## Lipid levels in human A549 lung adenocarcinoma cells cultured in 1%, 10% or 20% fetal bovine serum

A549 non-small cell lung cancer cells were grown for 24 hours in high-glucose DMEM containing 1%, 10% or 20% fetal bovine serum. Cultures were given either 13C-labelled glucose or 13C-labelled serine to trace fatty acid and headgroup synthesis for flux modelling, and membrane and storage lipids were measured by reversed-phase LC-MS against spiked internal standards. Serum supplies cells with lipoproteins and fatty acids, including polyunsaturated species that human cells cannot make from scratch, so serum level shifts the balance between lipid uptake and de novo synthesis.

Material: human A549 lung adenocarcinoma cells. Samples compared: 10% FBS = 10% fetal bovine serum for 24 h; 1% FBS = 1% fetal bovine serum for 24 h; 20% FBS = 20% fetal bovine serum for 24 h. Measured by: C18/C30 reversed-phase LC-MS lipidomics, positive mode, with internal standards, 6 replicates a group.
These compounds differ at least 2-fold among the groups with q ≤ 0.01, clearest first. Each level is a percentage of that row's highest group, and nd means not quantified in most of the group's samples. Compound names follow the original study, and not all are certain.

• TG 56:5 — 10% FBS = 35, 1% FBS = 17, 20% FBS = 100
• TG 58:6 — 10% FBS = 40, 1% FBS = 19, 20% FBS = 100
• TG 58:5 — 10% FBS = 37, 1% FBS = 19, 20% FBS = 100
• TG 54:5 — 10% FBS = 36, 1% FBS = 18, 20% FBS = 100
• TG 56:6 — 10% FBS = 44, 1% FBS = 20, 20% FBS = 100
• TG 58:7 — 10% FBS = 47, 1% FBS = 24, 20% FBS = 100
• TG 60:6 — 10% FBS = 44, 1% FBS = 25, 20% FBS = 100
• PC 36:5 — 10% FBS = 62, 1% FBS = 26, 20% FBS = 100
• TG 60:8 — 10% FBS = 48, 1% FBS = 28, 20% FBS = 100
• TG 60:7 — 10% FBS = 52, 1% FBS = 29, 20% FBS = 100
• TG 58:8 — 10% FBS = 52, 1% FBS = 31, 20% FBS = 100
• TG 56:7 — 10% FBS = 55, 1% FBS = 31, 20% FBS = 100
• PC 36:4 — 10% FBS = 72, 1% FBS = 31, 20% FBS = 100
• PC 38:4 — 10% FBS = 66, 1% FBS = 27, 20% FBS = 100
• PC 38:5 — 10% FBS = 66, 1% FBS = 32, 20% FBS = 100
• TG 56:8 — 10% FBS = 56, 1% FBS = 35, 20% FBS = 100
• PE 36:4 — 10% FBS = 72, 1% FBS = 39, 20% FBS = 100

The lipids that vary are mostly triglycerides with several double bonds, along with polyunsaturated phosphatidylcholines (PC 36:4, 36:5, 38:4, 38:5) and PE 36:4. All rise steadily with serum, lowest at 1% and highest at 20%, which fits greater uptake and storage of serum-derived polyunsaturated fatty acids such as arachidonate. Each species is reported as a total pool, summing labelled and unlabelled forms.